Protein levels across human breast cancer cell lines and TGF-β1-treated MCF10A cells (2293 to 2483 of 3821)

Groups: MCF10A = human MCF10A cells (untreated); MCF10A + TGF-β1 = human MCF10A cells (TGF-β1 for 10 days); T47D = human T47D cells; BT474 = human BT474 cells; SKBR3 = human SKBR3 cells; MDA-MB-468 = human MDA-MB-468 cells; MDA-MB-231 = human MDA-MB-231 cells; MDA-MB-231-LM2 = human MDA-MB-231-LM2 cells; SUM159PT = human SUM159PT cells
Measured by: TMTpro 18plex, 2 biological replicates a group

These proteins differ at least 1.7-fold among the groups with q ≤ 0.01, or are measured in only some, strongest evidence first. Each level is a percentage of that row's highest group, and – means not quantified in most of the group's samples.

gene	protein_name	MCF10A	MCF10A + TGF-β1	T47D	BT474	SKBR3	MDA-MB-468	MDA-MB-231	MDA-MB-231-LM2	SUM159PT
IKBKG	NF-kappa-B essential modulator	73	90	100	61	46	83	82	90	88
ITGB6	Integrin beta-6	58	100	60	32	61	46	41	33	25
TM9SF2	Transmembrane 9 superfamily member 2	48	63	100	76	95	80	51	53	52
ETS1	Protein C-ets-1	50	60	37	38	44	50	100	93	62
MTRR	Methionine synthase reductase	100	61	61	43	45	63	63	70	49
PRIM1	DNA primase small subunit	69	48	98	85	55	88	90	100	68
GALNT6	Polypeptide N-acetylgalactosaminyltransferase 6	50	81	100	59	89	53	46	64	39
DNAJB11	DnaJ homolog subfamily B member 11	51	67	100	45	64	51	43	50	76
TOR3A	Torsin-3A	52	50	100	34	76	55	41	55	55
ARB2A	Cotranscriptional regulator ARB2A	67	74	100	43	60	57	53	56	68
PPFIBP1	Liprin-beta-1	68	97	52	54	50	51	62	100	93
KAT7	Histone acetyltransferase KAT7	44	42	100	76	52	65	51	53	45
DBNL	Drebrin-like protein	51	75	100	66	90	79	48	52	71
SKA3	Spindle and kinetochore-associated protein 3	48	42	40	54	37	56	100	78	43
DDX21	Nucleolar RNA helicase 2	94	52	72	49	92	76	100	93	61
HMGN1	Non-histone chromosomal protein HMG-14	53	48	80	100	71	92	52	59	73
PHB2	Prohibitin-2	100	78	47	94	97	70	83	90	93
ATM	Serine-protein kinase ATM	67	79	87	58	80	47	66	100	100
UTP11	Probable U3 small nucleolar RNA-associated protein 11	100	59	48	48	86	75	92	56	65
BAG1	BAG family molecular chaperone regulator 1	59	47	66	100	72	78	48	57	54
RABEPK	Rab9 effector protein with kelch motifs	69	59	90	100	41	55	48	69	53
MAPK14	Mitogen-activated protein kinase 14	66	73	58	46	57	65	88	100	66
PC	Pyruvate carboxylase, mitochondrial	85	47	58	71	90	85	69	70	100
SLK	STE20-like serine/threonine-protein kinase	100	81	46	72	62	59	73	82	81
EP300	Histone acetyltransferase p300	46	43	67	86	74	100	63	69	83
ARMH3	Armadillo-like helical domain-containing protein 3	54	63	100	82	56	46	60	67	59
NDUFA7	NADH dehydrogenase [ubiquinone] 1 alpha subcomplex subunit 7	100	92	51	58	90	61	56	59	45
YIPF3	Protein YIPF3	45	66	62	100	56	65	58	64	56
H2AC21	Histone H2A type 2-B	59	43	87	68	100	49	43	58	74
GTF3C2	General transcription factor 3C polypeptide 2	74	56	70	100	66	67	53	46	76
RAB43	Ras-related protein Rab-43	64	100	41	60	57	78	55	53	55
CARS1	Cysteine--tRNA ligase, cytoplasmic	82	81	56	47	69	77	91	100	91
MTM1	Myotubularin	59	63	69	60	76	100	56	54	46
MTERF3	Transcription termination factor 3, mitochondrial	87	46	87	100	55	87	75	69	57
TM9SF3	Transmembrane 9 superfamily member 3	49	63	93	100	51	45	55	53	62
ECSIT	Evolutionarily conserved signaling intermediate in Toll pathway, mitochondrial	58	52	65	100	65	47	50	48	48
AP1G1	AP-1 complex subunit gamma-1	47	57	75	100	58	50	58	48	61
HMGN3	High mobility group nucleosome-binding domain-containing protein 3	73	60	42	82	82	85	53	48	100
MAIP1	m-AAA protease-interacting protein 1, mitochondrial	89	57	78	94	100	93	48	55	60
GCDH	Glutaryl-CoA dehydrogenase, mitochondrial	66	60	49	100	57	91	62	48	56
DAGLB	Diacylglycerol lipase-beta	52	49	78	78	93	86	100	97	62
KHSRP	Far upstream element-binding protein 2	56	49	60	54	52	47	100	76	68
ARHGEF18	Rho guanine nucleotide exchange factor 18	54	94	48	52	45	53	100	67	54
DHX16	Pre-mRNA-splicing factor ATP-dependent RNA helicase DHX16	52	47	56	47	65	100	64	57	56
RACGAP1	Rac GTPase-activating protein 1	61	48	85	53	71	76	91	100	66
CARS2	Probable cysteine--tRNA ligase, mitochondrial	100	85	48	93	86	71	50	53	65
KIF23	Kinesin-like protein KIF23	56	50	77	52	91	98	100	93	68
YWHAH	14-3-3 protein eta	63	80	46	56	53	100	60	67	76
KIFC1	Kinesin-like protein KIFC1	67	67	53	45	63	96	80	100	78
TOP1	DNA topoisomerase 1	100	70	60	48	56	55	92	86	57
PEBP1	Phosphatidylethanolamine-binding protein 1	50	46	62	100	42	53	51	46	50
SNX5	Sorting nexin-5	100	83	80	47	91	85	60	61	65
IFIH1	Interferon-induced helicase C domain-containing protein 1	71	52	63	57	100	89	48	52	69
BCKDHB	2-oxoisovalerate dehydrogenase subunit beta, mitochondrial	84	65	74	95	64	100	55	48	76
CDV3	Protein CDV3 homolog	70	89	100	48	51	80	63	52	63
MYL12B	Myosin regulatory light chain 12B	57	79	46	58	54	65	62	71	100
NIBAN2	Protein Niban 2	69	91	56	81	57	48	74	100	77
EPS8	Epidermal growth factor receptor kinase substrate 8	100	79	88	63	48	61	62	85	95
GDI1	Rab GDP dissociation inhibitor alpha	47	98	85	73	81	100	85	100	70
MGLL	Monoglyceride lipase	42	66	41	100	65	54	48	49	52
PPP1R7	Protein phosphatase 1 regulatory subunit 7	54	71	80	100	48	78	50	62	68
TMX1	Thioredoxin-related transmembrane protein 1	72	67	67	49	50	53	94	100	82
HIRIP3	HIRA-interacting protein 3	49	40	96	80	53	43	87	84	100
CDC42EP4	Cdc42 effector protein 4	77	40	80	51	71	100	49	62	69
DDX41	Probable ATP-dependent RNA helicase DDX41	58	52	66	46	65	100	61	59	53
RPE	Ribulose-phosphate 3-epimerase	100	83	75	71	100	89	50	46	64
MORF4L2	Mortality factor 4-like protein 2	45	42	75	44	49	67	71	100	50
BROX	BRO1 domain-containing protein BROX	76	93	100	54	72	60	58	61	48
ESPL1	Separin	60	54	77	51	69	84	87	100	49
EIF2S2	Eukaryotic translation initiation factor 2 subunit 2	100	90	97	47	70	81	68	66	75
SMCHD1	Structural maintenance of chromosomes flexible hinge domain-containing protein 1	58	51	47	71	51	100	73	62	66
IGBP1	Immunoglobulin-binding protein 1	52	61	55	46	54	100	51	59	60
GUF1	Translation factor GUF1, mitochondrial	93	73	58	80	55	42	100	73	84
ARHGAP12	Rho GTPase-activating protein 12	72	87	50	100	48	60	79	74	82
ATP2B4	Plasma membrane calcium-transporting ATPase 4	57	64	39	43	50	51	45	59	100
FTSJ3	pre-rRNA 2'-O-ribose RNA methyltransferase FTSJ3	60	51	85	48	68	62	100	74	61
TNK1	Non-receptor tyrosine-protein kinase TNK1	60	55	83	100	66	92	46	55	49
ARL1	ADP-ribosylation factor-like protein 1	49	84	100	95	97	60	82	62	60
DCAF1	DDB1- and CUL4-associated factor 1	80	47	58	60	70	67	91	100	77
ECD	Protein ecdysoneless homolog	66	63	67	49	83	88	100	98	56
SNX18	Sorting nexin-18	42	51	52	49	54	58	47	42	100
PTDSS2	Phosphatidylserine synthase 2	72	79	53	44	85	56	85	100	70
AP1S2	AP-1 complex subunit sigma-2	54	72	59	56	45	58	100	100	97
TBCB	Tubulin-folding cofactor B	60	80	49	52	93	100	97	80	71
DNM2	Dynamin-2	49	59	48	100	53	72	77	62	60
CTTN	Src substrate cortactin	65	85	80	95	72	100	47	61	70
FKBP3	Peptidyl-prolyl cis-trans isomerase FKBP3	56	60	89	100	53	47	49	51	67
HIP1R	Huntingtin-interacting protein 1-related protein	59	61	100	99	76	63	60	52	49
RANBP1	Ran-specific GTPase-activating protein	100	73	52	48	59	86	75	76	74
DTWD1	tRNA-uridine aminocarboxypropyltransferase 1	83	100	54	68	47	68	87	66	88
GTF2I	General transcription factor II-I	71	57	52	100	86	68	50	49	80
WDR1	WD repeat-containing protein 1	71	100	49	63	51	60	95	84	80
ZNF217	Zinc finger protein 217	48	47	82	86	100	69	70	66	50
SLC5A6	Sodium-dependent multivitamin transporter	52	46	77	61	100	78	54	47	43
BUD23	18S rRNA (guanine-N(7))-methyltransferase	62	44	74	64	100	66	68	59	52
UTP14A	U3 small nucleolar RNA-associated protein 14 homolog A	95	63	59	47	79	70	100	69	69
APEX1	DNA repair nuclease/redox regulator APEX1	55	46	44	100	59	67	59	61	53
PSMD5	26S proteasome non-ATPase regulatory subunit 5	47	56	69	100	54	49	50	55	57
FXR1	RNA-binding protein FXR1	59	66	100	65	73	48	94	94	68
AMDHD2	N-acetylglucosamine-6-phosphate deacetylase	60	56	100	50	91	59	47	54	53
VPS13C	Intermembrane lipid transfer protein VPS13C	68	80	64	100	66	58	48	55	87
POLR1F	DNA-directed RNA polymerase I subunit RPA43	71	81	47	56	100	67	87	77	82
ADNP	Activity-dependent neuroprotector homeobox protein	70	54	57	92	100	51	49	54	64
ARL5B	ADP-ribosylation factor-like protein 5B	52	64	48	100	74	49	71	67	56
MON2	Protein MON2 homolog	47	57	100	70	66	55	48	60	68
PARD6A	Partitioning defective 6 homolog alpha	48	39	58	74	51	100	53	57	39
CUL4A	Cullin-4A	64	53	81	100	98	79	59	49	61
NPM3	Nucleoplasmin-3	100	57	91	42	78	64	89	88	61
PRKAR2A	cAMP-dependent protein kinase type II-alpha regulatory subunit	64	81	76	54	100	48	87	92	71
PGLS	6-phosphogluconolactonase	48	61	77	61	50	100	83	60	61
PARN	Poly(A)-specific ribonuclease PARN	69	60	100	61	74	59	56	47	74
ANO10	Anoctamin-10	43	80	94	71	58	57	90	100	91
FH	Fumarate hydratase, mitochondrial	100	76	62	73	72	68	59	51	47
SLC35B2	Adenosine 3'-phospho 5'-phosphosulfate transporter 1	58	80	100	75	53	82	48	52	77
XPO5	Exportin-5	66	48	81	64	80	99	100	91	66
LETM1	Mitochondrial proton/calcium exchanger protein	91	77	76	100	91	64	62	48	69
ARHGAP21	Rho GTPase-activating protein 21	79	97	49	48	63	74	100	95	79
KDELR1	ER lumen protein-retaining receptor 1	38	88	58	100	69	73	57	49	79
HNRNPH1	Heterogeneous nuclear ribonucleoprotein H	87	89	48	94	70	92	100	93	100
QRSL1	Glutamyl-tRNA(Gln) amidotransferase subunit A, mitochondrial	62	48	60	100	66	83	53	51	55
KYAT3	Kynurenine--oxoglutarate transaminase 3	64	61	70	98	79	100	49	58	51
SLC1A4	Neutral amino acid transporter A	47	47	73	100	78	67	48	45	44
RAPH1	Ras-associated and pleckstrin homology domains-containing protein 1	69	100	47	64	63	84	85	97	74
KIN	DNA/RNA-binding protein KIN17	57	45	100	62	77	100	86	85	56
PRKAR1A	cAMP-dependent protein kinase type I-alpha regulatory subunit	56	71	49	79	50	100	73	67	94
PRKAB1	5'-AMP-activated protein kinase subunit beta-1	53	64	100	82	43	61	82	80	61
NHSL3	NHS-like protein 3	64	58	75	82	71	100	48	51	62
HSD17B10	3-hydroxyacyl-CoA dehydrogenase type-2	61	58	82	84	100	67	49	52	55
FNTA	Protein farnesyltransferase/geranylgeranyltransferase type-1 subunit alpha	80	97	100	51	52	47	57	75	64
C1GALT1	Glycoprotein-N-acetylgalactosamine 3-beta-galactosyltransferase 1	58	87	49	48	92	100	78	86	95
BICD2	Protein bicaudal D homolog 2	85	100	47	48	51	65	92	99	86
AP5Z1	AP-5 complex subunit zeta-1	43	83	100	81	72	61	46	63	52
CUL5	Cullin-5	53	61	100	61	66	62	61	64	46
CD46	Membrane cofactor protein	72	68	84	45	75	100	52	69	41
DPP3	Dipeptidyl peptidase 3	59	63	79	100	55	78	53	48	53
CHCHD4	Mitochondrial intermembrane space import and assembly protein 40	66	49	78	48	100	43	48	60	43
SPTLC2	Serine palmitoyltransferase 2	53	66	100	69	80	53	48	53	59
CHAF1B	Chromatin assembly factor 1 subunit B	72	47	62	61	81	77	79	100	71
IPO8	Importin-8	64	60	100	65	48	64	73	96	66
UCK2	Uridine-cytidine kinase 2	90	70	68	62	65	61	100	94	46
PTDSS1	Phosphatidylserine synthase 1	82	79	81	69	42	73	100	85	82
HNRNPUL2	Heterogeneous nuclear ribonucleoprotein U-like protein 2	52	52	59	55	66	100	49	48	65
GGA2	ADP-ribosylation factor-binding protein GGA2	68	56	97	87	100	79	74	84	46
ATP6AP1	V-type proton ATPase subunit S1	57	63	94	49	62	100	59	63	56
PKM	Pyruvate kinase PKM	80	84	49	65	59	54	60	82	100
PLEKHG3	Pleckstrin homology domain-containing family G member 3	100	72	54	71	55	56	40	46	47
TFB2M	Dimethyladenosine transferase 2, mitochondrial	100	68	80	94	60	69	51	59	49
LSG1	Large subunit GTPase 1 homolog	52	48	100	58	64	47	68	53	56
EIF2S3	Eukaryotic translation initiation factor 2 subunit 3	89	82	100	60	68	79	49	51	68
NSRP1	Nuclear speckle splicing regulatory protein 1	51	51	61	51	100	46	74	58	59
IFT25	Intraflagellar transport protein 25 homolog	51	59	100	47	45	77	59	50	55
NCOA3	Nuclear receptor coactivator 3	68	57	52	100	70	49	46	49	51
AACS	Acetoacetyl-CoA synthetase	65	94	75	68	100	55	48	71	77
GAN	Gigaxonin	57	59	86	92	100	89	57	48	56
FKBP8	Peptidyl-prolyl cis-trans isomerase FKBP8	60	61	59	59	47	74	100	73	77
POLA1	DNA polymerase alpha catalytic subunit	74	48	92	100	68	100	78	74	73
PIGO	GPI ethanolamine phosphate transferase 3, catalytic subunit	83	64	63	100	67	86	49	50	97
PSAP	Prosaposin	49	100	48	69	72	49	49	63	69
WDR43	WD repeat-containing protein 43	97	62	49	54	84	79	100	68	68
ZWINT	Outer kinetochore KNL1 complex subunit ZWINT	47	38	80	49	66	71	88	100	43
CYCS	Cytochrome c	44	57	48	68	100	55	41	43	45
PNKP	Bifunctional polynucleotide phosphatase/kinase	47	54	49	73	100	82	65	58	58
AJUBA	LIM domain-containing protein ajuba	71	49	69	45	66	59	96	100	60
ATP6V1A	V-type proton ATPase catalytic subunit A	59	63	100	72	72	63	47	51	65
SSR4	Translocon-associated protein subunit delta	59	100	64	46	51	87	65	66	81
DCAF7	DDB1- and CUL4-associated factor 7	47	46	100	65	76	64	65	59	45
PSMD2	26S proteasome non-ATPase regulatory subunit 2	56	67	65	50	48	58	100	76	54
TTC39C	Tetratricopeptide repeat protein 39C	65	60	55	100	69	46	44	45	63
TOP3A	DNA topoisomerase 3-alpha	58	53	95	86	83	63	100	98	49
DIS3	Exosome complex exonuclease RRP44	71	69	55	48	50	54	100	69	54
PLCG1	1-phosphatidylinositol 4,5-bisphosphate phosphodiesterase gamma-1	69	100	72	46	57	62	75	76	73
PSPC1	Paraspeckle component 1	64	49	58	76	83	69	100	89	56
RGL2	Ral guanine nucleotide dissociation stimulator-like 2	50	60	57	100	55	62	46	55	60
MMGT1	ER membrane protein complex subunit 5	78	73	87	52	44	100	74	82	57
WASH2P	WAS protein family homolog 2	74	100	88	68	68	48	60	57	80
SMARCAD1	SWI/SNF-related matrix-associated actin-dependent regulator of chromatin subfamily A containing DEAD/H box 1	65	60	49	49	63	58	100	87	59
TIMMDC1	Complex I assembly factor TIMMDC1, mitochondrial	75	70	93	93	59	100	50	54	78
WDR12	Ribosome biogenesis protein WDR12	80	52	47	57	76	58	100	73	57
NDUFA10	NADH dehydrogenase [ubiquinone] 1 alpha subcomplex subunit 10, mitochondrial	83	80	80	71	100	61	49	45	64
ADAR	Double-stranded RNA-specific adenosine deaminase	67	64	67	78	100	55	48	50	60
KIFBP	KIF-binding protein	51	58	81	52	73	56	63	100	49
PANK4	4'-phosphopantetheine phosphatase	73	76	48	72	100	83	53	63	63
HSDL2	Hydroxysteroid dehydrogenase-like protein 2	60	50	100	48	72	60	73	75	70
TP53RK	EKC/KEOPS complex subunit TP53RK	52	51	80	75	100	85	90	99	53
STEAP3	Metalloreductase STEAP3	65	100	57	49	81	62	64	63	92
MAPRE1	Microtubule-associated protein RP/EB family member 1	66	81	77	57	49	64	100	100	64
DRAP1	Dr1-associated corepressor	57	55	53	47	45	81	70	100	62
PIK3CA	Phosphatidylinositol 4,5-bisphosphate 3-kinase catalytic subunit alpha isoform	78	88	100	48	68	55	85	70	93
IFT27	Intraflagellar transport protein 27 homolog	63	80	97	100	59	86	50	63	61
UBIAD1	UbiA prenyltransferase domain-containing protein 1	100	90	89	49	100	64	87	94	89
MYG1	MYG1 exonuclease	55	55	100	49	79	58	67	86	73